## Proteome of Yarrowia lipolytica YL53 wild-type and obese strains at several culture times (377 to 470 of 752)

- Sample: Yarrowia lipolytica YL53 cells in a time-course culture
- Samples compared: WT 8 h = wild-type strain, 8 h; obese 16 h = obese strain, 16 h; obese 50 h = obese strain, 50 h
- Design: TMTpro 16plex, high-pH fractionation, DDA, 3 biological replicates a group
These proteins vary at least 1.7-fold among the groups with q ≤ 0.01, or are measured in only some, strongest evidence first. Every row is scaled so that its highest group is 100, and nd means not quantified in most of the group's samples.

- YALI_CBS10739_A000620.1 (Note:Protein of unknown function) — WT 8 h = 46, obese 16 h = 53, obese 50 h = 100
- YALI_CBS10739_F008150.1 (Note:Similar to suc1 Cyclin-dependent kinases regulatory subunit (Schizosaccharomyces pombe (strain 972 / ATCC 24843))) — WT 8 h = 100, obese 16 h = 59, obese 50 h = 43
- YALI_CBS10739_E002310.1 (Note:Similar to IDH1 Isocitrate dehydrogenase) — WT 8 h = 59, obese 16 h = 47, obese 50 h = 100
- YALI_CBS10739_C007650.1 (Note:Similar to RPP1B Large ribosomal subunit protein P1B (Candida albicans)) — WT 8 h = 100, obese 16 h = 57, obese 50 h = 46
- YALI_CBS10739_C003490.1 (Note:Protein of unknown function) — WT 8 h = 100, obese 16 h = 67, obese 50 h = 45
- YALI_CBS10739_B001450.1 (Note:Protein of unknown function) — WT 8 h = 52, obese 16 h = 71, obese 50 h = 100
- YALI_CBS10739_E016870.1 (Note:Similar to ish1 Stress response protein ish1 (Schizosaccharomyces pombe (strain 972 / ATCC 24843))) — WT 8 h = 52, obese 16 h = 70, obese 50 h = 100
- YALI_CBS10739_A005470.1 (Note:Similar to TOS1 Probable circularly permuted 1,3-beta-glucanase TOS1 (Saccharomyces cerevisiae (strain ATCC 204508 / S288c))) — WT 8 h = 83, obese 16 h = 100, obese 50 h = 42
- YALI_CBS10739_C003450.1 (Note:Similar to vip1 Protein vip1 (Schizosaccharomyces pombe (strain 972 / ATCC 24843))) — WT 8 h = 47, obese 16 h = 59, obese 50 h = 100
- YALI_CBS10739_E013900.1 (Note:Similar to MYCGRDRAFT_76805 Enoyl-CoA isomerase/hydratase MYCGRDRAFT_76805 (Zymoseptoria tritici (strain CBS 115943 / IPO323))) — WT 8 h = 100, obese 16 h = 44, obese 50 h = 53
- BOS1 (Note:Similar to BOS1 Protein transport protein BOS1 (Yarrowia lipolytica (strain CLIB 122 / E 150))) — WT 8 h = 46, obese 16 h = 100, obese 50 h = 81
- YALI_CBS10739_F006270.1 (Note:Similar to YALI0F14839g Eukaryotic translation initiation factor 3 subunit D (Yarrowia lipolytica (strain CLIB 122 / E 150))) — WT 8 h = 100, obese 16 h = 73, obese 50 h = 52
- CRF1 (Note:Similar to CRF1 Copper resistance protein CRF1 (Yarrowia lipolytica (strain CLIB 122 / E 150))) — WT 8 h = 100, obese 16 h = 70, obese 50 h = 45
- YALI_CBS10739_E002270.1 (Note:Similar to SPCC1672.01 Probable histidinol-phosphatase (Schizosaccharomyces pombe (strain 972 / ATCC 24843))) — WT 8 h = 53, obese 16 h = 82, obese 50 h = 100
- YALI_CBS10739_C009240.1 (Note:Similar to GAP2 General amino-acid permease GAP2 (Candida albicans (strain SC5314 / ATCC MYA-2876))) — WT 8 h = 100, obese 16 h = 82, obese 50 h = 48
- YALI_CBS10739_E005220.1 (Note:Similar to Zng1 Zinc-regulated GTPase metalloprotein activator 1 (Rattus norvegicus)) — WT 8 h = 46, obese 16 h = 72, obese 50 h = 100
- YALI_CBS10739_C001500.1 (Note:Protein of unknown function) — WT 8 h = 41, obese 16 h = 100, obese 50 h = 41
- YALI_CBS10739_E003890.1 (Note:Similar to egt-2 Hercynylcysteine sulfoxide lyase (Neurospora crassa (strain ATCC 24698 / 74-OR23-1A / CBS 708.71 / DSM 1257 / FGSC 987))) — WT 8 h = 100, obese 16 h = 55, obese 50 h = 49
- YALI_CBS10739_D003900.1 (Note:Similar to fc-sdr Short-chain dehydrogenase/reductase (Phomopsis amygdali)) — WT 8 h = 51, obese 16 h = 58, obese 50 h = 100
- YALI_CBS10739_E008160.1 (Note:Similar to yfhM AB hydrolase superfamily protein YfhM (Bacillus subtilis (strain 168))) — WT 8 h = 59, obese 16 h = 49, obese 50 h = 100
- YALI_CBS10739_C011460.1 (Note:Protein of unknown function) — WT 8 h = 51, obese 16 h = 59, obese 50 h = 100
- YALI_CBS10739_F001130.1 (Note:Similar to Hibadh 3-hydroxyisobutyrate dehydrogenase, mitochondrial (Drosophila melanogaster)) — WT 8 h = 100, obese 16 h = 53, obese 50 h = 50
- HFD1 (Note:Similar to Aldh3a1 Aldehyde dehydrogenase, dimeric NADP-preferring (Rattus norvegicus)) — WT 8 h = 52, obese 16 h = 54, obese 50 h = 100
- YALI_CBS10739_D005050.1 (Note:Similar to LYRM4 LYR motif-containing protein 4 (Bos taurus)) — WT 8 h = 100, obese 16 h = 57, obese 50 h = 48
- YALI_CBS10739_E009520.1 — WT 8 h = 76, obese 16 h = 100, obese 50 h = 44
- YALI_CBS10739_B006120.1 (Note:Similar to ILV3 Dihydroxy-acid dehydratase, mitochondrial (Saccharomyces cerevisiae (strain ATCC 204508 / S288c))) — WT 8 h = 100, obese 16 h = 64, obese 50 h = 52
- YALI_CBS10739_A006100.1 (Note:Similar to Hsd17b11 Estradiol 17-beta-dehydrogenase 11 (Mus musculus)) — WT 8 h = 50, obese 16 h = 57, obese 50 h = 100
- YALI_CBS10739_A002880.1 (Note:Protein of unknown function) — WT 8 h = 100, obese 16 h = 80, obese 50 h = 47
- YALI_CBS10739_B004270.1 (Note:Similar to mge1 GrpE protein homolog, mitochondrial (Debaryomyces hansenii (strain ATCC 36239 / CBS 767 / BCRC 21394 / JCM 1990 / NBRC 0083 / IGC 2968))) — WT 8 h = 100, obese 16 h = 73, obese 50 h = 51
- YALI_CBS10739_E010240.1 (Note:Similar to MRPL17 Large ribosomal subunit protein mL46 (Saccharomyces cerevisiae (strain ATCC 204508 / S288c))) — WT 8 h = 100, obese 16 h = 81, obese 50 h = 51
- YALI_CBS10739_C012050.1 (Note:Similar to YALI0B23122g NAD(P)H-hydrate epimerase (Yarrowia lipolytica (strain CLIB 122 / E 150))) — WT 8 h = 51, obese 16 h = 58, obese 50 h = 100
- YALI_CBS10739_E004900.1 (Note:Similar to SPBPB8B6.03 Putative amidase PB8B6.03 (Schizosaccharomyces pombe (strain 972 / ATCC 24843))) — WT 8 h = 100, obese 16 h = 65, obese 50 h = 52
- YALI_CBS10739_A000050.1 (Note:Similar to SSB1 Ribosome-associated molecular chaperone SSB1 (Candida albicans (strain WO-1))) — WT 8 h = 90, obese 16 h = 100, obese 50 h = 52
- YALI_CBS10739_E015390.1 (Note:Similar to RNY1 Ribonuclease T2-like (Yarrowia lipolytica (strain CLIB 122 / E 150))) — WT 8 h = 48, obese 16 h = 59, obese 50 h = 100
- YALI_CBS10739_E004590.1 (Note:Similar to MRPL51 Large ribosomal subunit protein mL43 (Eremothecium gossypii (strain ATCC 10895 / CBS 109.51 / FGSC 9923 / NRRL Y-1056))) — WT 8 h = 100, obese 16 h = 81, obese 50 h = 49
- YALI_CBS10739_E009580.1 (Note:Similar to HGT1 High-affinity glucose transporter (Kluyveromyces lactis (strain ATCC 8585 / CBS 2359 / DSM 70799 / NBRC 1267 / NRRL Y-1140 / WM37))) — WT 8 h = 100, obese 16 h = 74, obese 50 h = 50
- YALI_CBS10739_F001720.1 (Note:Protein of unknown function) — WT 8 h = 100, obese 16 h = 79, obese 50 h = 49
- YALI_CBS10739_E001130.1 (Note:Similar to SPBC3B9.05 Uncharacterized protein C3B9.05 (Schizosaccharomyces pombe (strain 972 / ATCC 24843))) — WT 8 h = 96, obese 16 h = 100, obese 50 h = 50
- YALI_CBS10739_A001250.1 (Note:Similar to ELOC Elongin-C (Bos taurus)) — WT 8 h = 100, obese 16 h = 67, obese 50 h = 49
- YALI_CBS10739_C010290.1 (Note:Similar to panB 3-methyl-2-oxobutanoate hydroxymethyltransferase (Emericella nidulans (strain FGSC A4 / ATCC 38163 / CBS 112.46 / NRRL 194 / M139))) — WT 8 h = 100, obese 16 h = 69, obese 50 h = 52
- YALI_CBS10739_F002970.1 (Note:Similar to criB MFS-type transporter criB (Aspergillus cristatus)) — WT 8 h = 47, obese 16 h = 74, obese 50 h = 100
- YALI_CBS10739_E015090.1 (Note:Similar to AN10108 Uncharacterized protein AN0679 (Emericella nidulans (strain FGSC A4 / ATCC 38163 / CBS 112.46 / NRRL 194 / M139))) — WT 8 h = 100, obese 16 h = 70, obese 50 h = 52
- YALI_CBS10739_F002420.1 (Note:Protein of unknown function) — WT 8 h = 54, obese 16 h = 58, obese 50 h = 100
- YALI_CBS10739_C002720.1 (Note:Similar to RPL4B Large ribosomal subunit protein uL4 (Candida albicans (strain SC5314 / ATCC MYA-2876))) — WT 8 h = 100, obese 16 h = 96, obese 50 h = 53
- YALI_CBS10739_B001910.1 (Note:Similar to ISU1 Iron sulfur cluster assembly protein 1, mitochondrial (Yarrowia lipolytica (strain CLIB 122 / E 150))) — WT 8 h = 100, obese 16 h = 60, obese 50 h = 50
- YALI_CBS10739_D005300.1 (Note:Protein of unknown function) — WT 8 h = 94, obese 16 h = 100, obese 50 h = 49
- YALI_CBS10739_E000730.1 (Note:Similar to RPL37A Large ribosomal subunit protein eL37A (Saccharomyces cerevisiae (strain ATCC 204508 / S288c))) — WT 8 h = 100, obese 16 h = 77, obese 50 h = 47
- YALI_CBS10739_C001180.1 (Note:Similar to GCS1 ADP-ribosylation factor GTPase-activating protein GCS1 (Saccharomyces cerevisiae (strain ATCC 204508 / S288c))) — WT 8 h = 100, obese 16 h = 95, obese 50 h = 47
- YALI_CBS10739_C003010.1 (Note:Similar to NVJ2 Nucleus-vacuole junction protein 2 (Saccharomyces cerevisiae (strain ATCC 204508 / S288c))) — WT 8 h = 50, obese 16 h = 100, obese 50 h = 89
- YALI_CBS10739_F000050.1 (Note:Similar to ZRC1 Vacuolar zinc transporter ZRC1 (Saccharomyces cerevisiae (strain ATCC 204508 / S288c))) — WT 8 h = 51, obese 16 h = 67, obese 50 h = 100
- YALI_CBS10739_C011640.1 (Note:Protein of unknown function) — WT 8 h = 100, obese 16 h = 71, obese 50 h = 48
- YALI_CBS10739_F008520.1 (Note:Protein of unknown function) — WT 8 h = 100, obese 16 h = 77, obese 50 h = 46
- YALI_CBS10739_F004310.1 (Note:Similar to MRPL6 Large ribosomal subunit protein uL6m (Saccharomyces cerevisiae (strain ATCC 204508 / S288c))) — WT 8 h = 100, obese 16 h = 73, obese 50 h = 50
- YALI_CBS10739_E011720.1 (Note:Protein of unknown function) — WT 8 h = 100, obese 16 h = 70, obese 50 h = 43
- HHT1 (Note:Similar to HHT1 Histone H3 (Yarrowia lipolytica (strain CLIB 122 / E 150))) — WT 8 h = 54, obese 16 h = 51, obese 50 h = 100
- YALI_CBS10739_C009330.1 (Note:Similar to AIM25 Altered inheritance rate of mitochondria protein 25 (Saccharomyces cerevisiae (strain ATCC 204508 / S288c))) — WT 8 h = 49, obese 16 h = 64, obese 50 h = 100
- YALI_CBS10739_C004980.1 (Note:Similar to RPL27A Large ribosomal subunit protein eL27A (Saccharomyces cerevisiae (strain ATCC 204508 / S288c))) — WT 8 h = 100, obese 16 h = 74, obese 50 h = 54
- YALI_CBS10739_C006340.1 (Note:Similar to PUT2 Delta-1-pyrroline-5-carboxylate dehydrogenase, mitochondrial (Saccharomyces cerevisiae (strain ATCC 204508 / S288c))) — WT 8 h = 56, obese 16 h = 50, obese 50 h = 100
- YALI_CBS10739_A004730.1 (Note:Protein of unknown function) — WT 8 h = 39, obese 16 h = 100, obese 50 h = 94
- YALI_CBS10739_E009270.1 (Note:Similar to gsdA Glucose-6-phosphate 1-dehydrogenase (Emericella nidulans (strain FGSC A4 / ATCC 38163 / CBS 112.46 / NRRL 194 / M139))) — WT 8 h = 56, obese 16 h = 57, obese 50 h = 100
- YALI_CBS10739_D004780.1 — WT 8 h = 100, obese 16 h = 89, obese 50 h = 47
- YALI_CBS10739_B005150.1 (Note:Similar to gyg-1 Glycogenin-1 (Caenorhabditis elegans)) — WT 8 h = 52, obese 16 h = 68, obese 50 h = 100
- YALI_CBS10739_F000690.1 (Note:Similar to notP' Short chain dehydrogenases/reductase notP' (Aspergillus versicolor)) — WT 8 h = 100, obese 16 h = 49, obese 50 h = 47
- lip2 (Note:Similar to LIH1 Putative lipase LIH1 (Saccharomyces cerevisiae (strain ATCC 204508 / S288c))) — WT 8 h = 100, obese 16 h = 51, obese 50 h = 49
- YALI_CBS10739_E006460.1 (Note:Similar to acuE Malate synthase, glyoxysomal (Emericella nidulans (strain FGSC A4 / ATCC 38163 / CBS 112.46 / NRRL 194 / M139))) — WT 8 h = 49, obese 16 h = 56, obese 50 h = 100
- YALI_CBS10739_F005000.1 (Note:Similar to CPY1 Carboxypeptidase Y (Candida albicans)) — WT 8 h = 51, obese 16 h = 58, obese 50 h = 100
- YALI_CBS10739_D003650.1 (Note:Similar to SFH5 Phosphatidylinositol transfer protein SFH5 (Yarrowia lipolytica (strain CLIB 122 / E 150))) — WT 8 h = 55, obese 16 h = 73, obese 50 h = 100
- nuam — WT 8 h = 100, obese 16 h = 61, obese 50 h = 54
- YALI_CBS10739_E007110.1 (Note:Similar to MHR1 Large ribosomal subunit protein mL67 (Yarrowia lipolytica (strain CLIB 122 / E 150))) — WT 8 h = 100, obese 16 h = 73, obese 50 h = 53
- YALI_CBS10739_B000960.1 (Note:Similar to gto2 Glutathione S-transferase omega-like 2 (Schizosaccharomyces pombe (strain 972 / ATCC 24843))) — WT 8 h = 60, obese 16 h = 51, obese 50 h = 100
- N7BM (Note:Similar to N7BM NADH dehydrogenase [ubiquinone] 1 alpha subcomplex subunit N7BM (Yarrowia lipolytica (strain CLIB 122 / E 150))) — WT 8 h = 100, obese 16 h = 69, obese 50 h = 50
- YALI_CBS10739_E005540.1 (Note:Similar to notR' ATP-dependent kinase-like protein notR' (Aspergillus versicolor)) — WT 8 h = 47, obese 16 h = 66, obese 50 h = 100
- YALI_CBS10739_E011250.1 (Note:Similar to cmkA Calcium/calmodulin-dependent protein kinase cmkA (Emericella nidulans (strain FGSC A4 / ATCC 38163 / CBS 112.46 / NRRL 194 / M139))) — WT 8 h = 50, obese 16 h = 63, obese 50 h = 100
- YALI_CBS10739_F005430.1 (Note:Protein of unknown function) — WT 8 h = 50, obese 16 h = 69, obese 50 h = 100
- YALI_CBS10739_D011230.1 (Note:Similar to PEX23 Peroxisomal membrane protein PEX23 (Ogataea parapolymorpha (strain ATCC 26012 / BCRC 20466 / JCM 22074 / NRRL Y-7560 / DL-1))) — WT 8 h = 55, obese 16 h = 63, obese 50 h = 100
- YALI_CBS10739_C005710.1 (Note:Similar to mrpl24 Large ribosomal subunit protein bL28m (Schizosaccharomyces pombe (strain 972 / ATCC 24843))) — WT 8 h = 100, obese 16 h = 83, obese 50 h = 53
- YALI_CBS10739_A000960.1 (Note:Similar to hyuC N-carbamoyl-L-amino-acid hydrolase (Rhizobium meliloti)) — WT 8 h = 100, obese 16 h = 49, obese 50 h = 60
- YALI_CBS10739_F007310.1 (Note:Similar to mrpl38 Large ribosomal subunit protein uL14m (Schizosaccharomyces pombe (strain 972 / ATCC 24843))) — WT 8 h = 100, obese 16 h = 66, obese 50 h = 50
- YALI_CBS10739_F004660.1 (Note:Similar to RPS13 Small ribosomal subunit protein uS15 (Candida albicans (strain SC5314 / ATCC MYA-2876))) — WT 8 h = 100, obese 16 h = 78, obese 50 h = 53
- ERG6 (Note:Similar to ERG6 Sterol 24-C-methyltransferase (Yarrowia lipolytica (strain CLIB 122 / E 150))) — WT 8 h = 100, obese 16 h = 67, obese 50 h = 49
- YALI_CBS10739_E015200.1 (Note:Similar to CWC15 Pre-mRNA-splicing factor CWC15 (Yarrowia lipolytica (strain CLIB 122 / E 150))) — WT 8 h = 100, obese 16 h = 67, obese 50 h = 48
- YALI_CBS10739_C007880.1 (Note:Similar to MEU1 S-methyl-5'-thioadenosine phosphorylase (Yarrowia lipolytica (strain CLIB 122 / E 150))) — WT 8 h = 100, obese 16 h = 64, obese 50 h = 55
- YALI_CBS10739_E002900.1 (Note:Similar to HSL1 Serine/threonine-protein kinase HSL1 (Candida albicans (strain SC5314 / ATCC MYA-2876))) — WT 8 h = 93, obese 16 h = 100, obese 50 h = 46
- YALI_CBS10739_D002420.1 (Note:Protein of unknown function) — WT 8 h = 51, obese 16 h = 77, obese 50 h = 100
- YALI_CBS10739_A000530.1 (Note:Similar to nuo14.8 NADH-ubiquinone oxidoreductase 14.8 kDa subunit (Neurospora crassa (strain ATCC 24698 / 74-OR23-1A / CBS 708.71 / DSM 1257 / FGSC 987))) — WT 8 h = 100, obese 16 h = 53, obese 50 h = 52
- YALI_CBS10739_E001670.1 (Note:Similar to GCN20 Protein GCN20 (Saccharomyces cerevisiae (strain ATCC 204508 / S288c))) — WT 8 h = 100, obese 16 h = 67, obese 50 h = 56
- YALI_CBS10739_F004380.1 (Note:Similar to DAO1 D-amino-acid oxidase (Candida boidinii)) — WT 8 h = 100, obese 16 h = 67, obese 50 h = 57
- YALI_CBS10739_C004650.1 (Note:Similar to LAP1 Leucine aminopeptidase 1 (Leptosphaeria maculans (strain JN3 / isolate v23.1.3 / race Av1-4-5-6-7-8))) — WT 8 h = 100, obese 16 h = 65, obese 50 h = 50
- YALI_CBS10739_C006980.1 (Note:Protein of unknown function) — WT 8 h = 57, obese 16 h = 100, obese 50 h = 41
- YALI_CBS10739_E002100.1 (Note:Similar to RRD2 Serine/threonine-protein phosphatase 2A activator 2 (Yarrowia lipolytica (strain CLIB 122 / E 150))) — WT 8 h = 50, obese 16 h = 65, obese 50 h = 100
- YALI_CBS10739_D007990.1 (Note:Similar to CAND2 Cullin-associated NEDD8-dissociated protein 2 (Homo sapiens)) — WT 8 h = 55, obese 16 h = 60, obese 50 h = 100
- YALI_CBS10739_F001770.1 (Note:Protein of unknown function) — WT 8 h = 100, obese 16 h = 66, obese 50 h = 49
- YALI_CBS10739_F001740.1 (Note:Similar to SPAC458.02c Uncharacterized protein C458.02c (Schizosaccharomyces pombe (strain 972 / ATCC 24843))) — WT 8 h = 100, obese 16 h = 95, obese 50 h = 52
- YALI_CBS10739_D006810.1 (Note:Similar to FSH2 Family of serine hydrolases 2 (Saccharomyces cerevisiae (strain ATCC 204508 / S288c))) — WT 8 h = 100, obese 16 h = 91, obese 50 h = 52